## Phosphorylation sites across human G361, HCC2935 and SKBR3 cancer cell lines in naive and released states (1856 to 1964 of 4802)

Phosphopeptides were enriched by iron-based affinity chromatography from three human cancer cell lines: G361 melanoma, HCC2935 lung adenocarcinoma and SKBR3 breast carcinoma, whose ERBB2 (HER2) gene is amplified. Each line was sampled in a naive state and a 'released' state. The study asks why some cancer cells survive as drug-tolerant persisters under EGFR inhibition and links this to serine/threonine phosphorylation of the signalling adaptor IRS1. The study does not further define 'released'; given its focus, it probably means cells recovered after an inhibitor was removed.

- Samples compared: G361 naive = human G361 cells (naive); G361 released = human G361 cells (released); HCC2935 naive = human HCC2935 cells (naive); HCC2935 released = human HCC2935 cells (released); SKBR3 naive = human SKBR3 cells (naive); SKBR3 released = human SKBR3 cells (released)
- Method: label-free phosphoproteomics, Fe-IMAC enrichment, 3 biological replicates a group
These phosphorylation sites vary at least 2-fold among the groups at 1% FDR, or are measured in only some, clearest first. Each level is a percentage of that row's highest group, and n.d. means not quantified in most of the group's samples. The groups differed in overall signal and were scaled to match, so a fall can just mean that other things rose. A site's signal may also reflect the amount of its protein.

gene name	site	accession	protein name	G361 naive	G361 released	HCC2935 naive	HCC2935 released	SKBR3 naive	SKBR3 released
RSF1	S473	Q96T23	Remodeling and spacing factor 1	79	n.d.	100	85	24	24
EEF2	T435	P13639	Elongation factor 2	100	91	n.d.	35	38	n.d.
GLYR1	S130	Q49A26	Cytokine-like nuclear factor N-PAC	28	29	72	85	69	100
EZR/MSN/RDX	T567	P15311	Ezrin	32	45	22	28	93	100
ANKS6	S734	Q68DC2	Ankyrin repeat and SAM domain-containing protein 6	36	28	80	100	25	n.d.
PCYT1A	S329	P49585	Choline-phosphate cytidylyltransferase A	38	42	94	80	87	100
MIS18BP1	T653	Q6P0N0	Mis18-binding protein 1	24	22	100	56	81	n.d.
SASH1	S442	O94885	SAM and SH3 domain-containing protein 1	100	99	31	31	60	43
ATP7A	S1466	Q04656	Copper-transporting ATPase 1	89	100	n.d.	n.d.	24	n.d.
MAPK1IP1L	S15	Q8NDC0	MAPK-interacting and spindle-stabilizing protein-like	24	38	41	100	15	17
PPP1R35	S87	Q8TAP8	Protein phosphatase 1 regulatory subunit 35	100	92	34	33	28	28
PAICS	S107	P22234	Bifunctional phosphoribosylaminoimidazole carboxylase/phosphoribosylaminoimidazole succinocarboxamide synthetase	100	75	30	n.d.	33	29
TPX2	S738	Q9ULW0	Targeting protein for Xklp2	38	33	100	89	75	83
NUP153	S516	P49790	Nuclear pore complex protein Nup153	33	35	29	35	100	60
MLPH	T458	Q9BV36	Melanophilin	20	n.d.	100	76	8	n.d.
BICD2	S582	Q8TD16	Protein bicaudal D homolog 2	100	73	23	13	21	29
GCLC	S5	P48506	Glutamate--cysteine ligase catalytic subunit	20	17	100	71	n.d.	27
RPS6	S247	P62753	Small ribosomal subunit protein eS6	10	21	n.d.	29	100	70
TAF1D	S40	Q9H5J8	TATA box-binding protein-associated factor RNA polymerase I subunit D	100	64	24	n.d.	28	33
CUSTOS	S179	Q96C57	Protein CUSTOS	97	100	28	27	38	47
PRRG4	S163	Q9BZD6	Transmembrane gamma-carboxyglutamic acid protein 4	n.d.	n.d.	73	100	17	32
DYNC1LI2	S194	O43237	Cytoplasmic dynein 1 light intermediate chain 2	57	71	100	82	16	20
NFATC1	S269	O95644	Nuclear factor of activated T-cells, cytoplasmic 1	100	56	31	20	n.d.	n.d.
KIAA1671	S749	Q9BY89	Uncharacterized protein KIAA1671	n.d.	n.d.	100	91	45	32
FRMD4A	T897	Q9P2Q2	FERM domain-containing protein 4A	75	100	n.d.	n.d.	35	18
ELK3	S396	P41970	ETS domain-containing protein Elk-3	25	21	100	n.d.	40	n.d.
AKAP13	S650	Q12802	A-kinase anchor protein 13	16	15	51	100	19	n.d.
TMEM40	S137	Q8WWA1	Transmembrane protein 40	n.d.	n.d.	42	46	100	86
MKI67	S3253	P46013	Proliferation marker protein Ki-67	14	17	100	61	41	28
CDC42EP4	S11	Q9H3Q1	Cdc42 effector protein 4	17	18	n.d.	n.d.	57	100
LMNB2	S316	Q03252	Lamin-B2	50	53	75	100	25	n.d.
NCOR2	S956	Q9Y618	Nuclear receptor corepressor 2	38	26	65	63	100	85
LUZP1	S932	Q86V48	Leucine zipper protein 1	n.d.	17	33	26	69	100
IRF2BP1	S66	Q8IU81	Interferon regulatory factor 2-binding protein 1	27	30	96	100	47	52
HSF1	S303	Q00613	Heat shock factor protein 1	100	88	22	32	37	46
ANK2	S3793	Q01484	Ankyrin-2	100	n.d.	17	n.d.	n.d.	n.d.
PTPDC1	S392	A2A3K4	Protein tyrosine phosphatase domain-containing protein 1	100	83	n.d.	n.d.	22	38
MBD1	S297	Q9UIS9	Methyl-CpG-binding domain protein 1	100	71	46	n.d.	21	34
PLPP6	S70	Q8IY26	Polyisoprenoid diphosphate/phosphate phosphohydrolase PLPP6	n.d.	n.d.	23	15	46	100
ANKRD26	S631	Q9UPS8	Ankyrin repeat domain-containing protein 26	100	97	79	n.d.	24	29
HTATSF1	S481	O43719	17S U2 SnRNP complex component HTATSF1	15	14	100	81	24	44
MTMR3	S613	Q13615	Phosphatidylinositol-3,5-bisphosphate 3-phosphatase MTMR3	31	28	100	68	42	51
EIF5B	S113	O60841	Eukaryotic translation initiation factor 5B	26	21	34	31	95	100
KIAA1143	S50	Q96AT1	Uncharacterized protein KIAA1143	100	89	25	n.d.	n.d.	n.d.
SDC1	S285	P18827	Syndecan-1	18	13	100	n.d.	35	n.d.
SP1	S2	P08047	Transcription factor Sp1	40	36	31	23	74	100
YRDC	S37	Q86U90	Threonylcarbamoyl-AMP synthase	76	73	32	31	79	100
PHIP	S911	Q8WWQ0	PH-interacting protein	19	30	43	42	100	86
OXSR1	S359	O95747	Serine/threonine-protein kinase OSR1	70	59	n.d.	15	98	100
MICAL3	S1310	Q7RTP6	[F-actin]-monooxygenase MICAL3	43	31	92	100	40	27
ESF1	S657 and/or S663	Q9H501	ESF1 homolog	100	62	16	17	41	46
PHLDB1	S678	Q86UU1	Pleckstrin homology-like domain family B member 1	16	20	51	100	45	45
LMNB2	S422	Q03252	Lamin-B2	66	100	32	36	26	23
GPATCH8	S1107	Q9UKJ3	G patch domain-containing protein 8	100	97	70	73	32	29
STRIP2	S354	Q9ULQ0	Striatin-interacting protein 2	n.d.	22	n.d.	100	n.d.	n.d.
TOP2A	S1213	P11388	DNA topoisomerase 2-alpha	31	27	53	46	100	77
SORBS1	S665	Q9BX66	Sorbin and SH3 domain-containing protein 1	100	n.d.	13	n.d.	n.d.	n.d.
GPHN	S194	Q9NQX3	Gephyrin	22	14	20	n.d.	100	30
CCT2	S3	P78371	T-complex protein 1 subunit beta	43	30	27	21	96	100
PPP1R12A	S910	O14974	Protein phosphatase 1 regulatory subunit 12A	24	22	93	100	64	77
TAGLN2	S163	P37802	Transgelin-2	n.d.	22	n.d.	100	67	93
PIP5K1A/PIPSL	S458	Q99755	Phosphatidylinositol 4-phosphate 5-kinase type-1 alpha	99	100	30	38	30	n.d.
RAPH1	S1183	Q70E73	Ras-associated and pleckstrin homology domains-containing protein 1	24	26	100	82	40	33
MICALL2	S649	Q8IY33	MICAL-like protein 2	17	19	n.d.	100	n.d.	48
EPN1	S435	Q9Y6I3	Epsin-1	34	32	75	98	100	63
NEK9	T333	Q8TD19	Serine/threonine-protein kinase Nek9	100	68	96	n.d.	32	25
PIP4P1	S162	Q86T03	Type 1 phosphatidylinositol 4,5-bisphosphate 4-phosphatase	30	15	71	100	27	34
SHTN1	S506	A0MZ66	Shootin-1	58	72	n.d.	28	100	91
SH3RF1	S127	Q7Z6J0	E3 ubiquitin-protein ligase SH3RF1	n.d.	21	78	100	39	30
TMEM51	S182	Q9NW97	Transmembrane protein 51	57	n.d.	82	100	21	n.d.
LARP1	S824	Q6PKG0	La-related protein 1	100	82	27	33	81	73
GPS1	S240	Q13098	COP9 signalosome complex subunit 1	n.d.	19	100	95	n.d.	n.d.
KDF1	S158	Q8NAX2	Keratinocyte differentiation factor 1	n.d.	n.d.	25	27	91	100
HDGFL2	S625	Q7Z4V5	Hepatoma-derived growth factor-related protein 2	100	88	50	26	37	29
MAP1B	S1782	P46821	Microtubule-associated protein 1B	21	7	66	100	n.d.	n.d.
PABIR2	S50	Q7Z309	PABIR family member 2	81	76	100	95	34	35
RB1CC1	S647	Q8TDY2	RB1-inducible coiled-coil protein 1	100	83	17	22	n.d.	n.d.
CDK2/CDK3	T160	P24941	Cyclin-dependent kinase 2	100	80	24	15	34	31
KIAA1671	S1224	Q9BY89	Uncharacterized protein KIAA1671	n.d.	23	99	100	46	n.d.
BASP1	T36	P80723	Brain acid soluble protein 1	n.d.	n.d.	n.d.	100	n.d.	11
REPS1	S272	Q96D71	RalBP1-associated Eps domain-containing protein 1	n.d.	27	84	89	82	100
SPATS2L	S159	Q9NUQ6	SPATS2-like protein	n.d.	34	n.d.	100	17	n.d.
SAMD4B	S592	Q5PRF9	Protein Smaug homolog 2	69	100	n.d.	n.d.	15	n.d.
POLM	S12	Q9NP87	DNA-directed DNA/RNA polymerase mu	80	100	22	26	50	48
TP53BP1	T1056	Q12888	TP53-binding protein 1	94	89	86	100	37	32
HABP4	S108	Q5JVS0	Intracellular hyaluronan-binding protein 4	82	100	53	50	23	27
NHSL3	S858	Q9P206	NHS-like protein 3	n.d.	n.d.	20	24	100	83
TTF1	S487	Q15361	Transcription termination factor 1	100	68	n.d.	15	16	14
PRKDC	S3205	P78527	DNA-dependent protein kinase catalytic subunit	100	83	22	n.d.	n.d.	54
EHBP1	S1058	Q8NDI1	EH domain-binding protein 1	31	35	69	100	83	84
KIAA1671	S1488	Q9BY89	Uncharacterized protein KIAA1671	n.d.	14	n.d.	100	46	26
PPP1R7	S24	Q15435	Protein phosphatase 1 regulatory subunit 7	10	19	100	70	13	11
CALD1	S643	Q05682	Caldesmon	100	88	32	41	24	57
PLEKHG3	S741	A1L390	Pleckstrin homology domain-containing family G member 3	36	31	61	56	100	94
AHNAK	S886	Q09666	Neuroblast differentiation-associated protein AHNAK	n.d.	n.d.	20	n.d.	56	100
EMSY	S168	Q7Z589	BRCA2-interacting transcriptional repressor EMSY	100	66	37	35	35	22
USP5	S785	P45974	Ubiquitin carboxyl-terminal hydrolase 5	30	28	70	100	n.d.	38
DDX41	S23	Q9UJV9	Probable ATP-dependent RNA helicase DDX41	100	97	24	47	93	90
EEF2K	S474	O00418	Eukaryotic elongation factor 2 kinase	55	100	22	18	48	52
DOCK10	S12	Q96BY6	Dedicator of cytokinesis protein 10	100	89	21	17	n.d.	n.d.
ICE1	T832	Q9Y2F5	Little elongation complex subunit 1	54	47	85	100	25	42
ZNF609	S1055	O15014	Zinc finger protein 609	n.d.	27	76	100	54	39
SAMD4B	T606	Q5PRF9	Protein Smaug homolog 2	100	98	n.d.	21	29	21
KRT8	S410	P05787	Keratin, type II cytoskeletal 8	n.d.	n.d.	31	35	83	100
ANXA2/ANXA2P2	S12	P07355	Annexin A2	45	n.d.	63	100	11	n.d.
CTNND1	T98	O60716	Catenin delta-1	100	82	19	n.d.	n.d.	n.d.
RSL1D1	T465	O76021	Ribosomal L1 domain-containing protein 1	20	27	49	51	81	100
MCMBP	S154	Q9BTE3	Mini-chromosome maintenance complex-binding protein	n.d.	100	65	69	19	n.d.
PPL	S887	O60437	Periplakin	n.d.	n.d.	74	100	26	31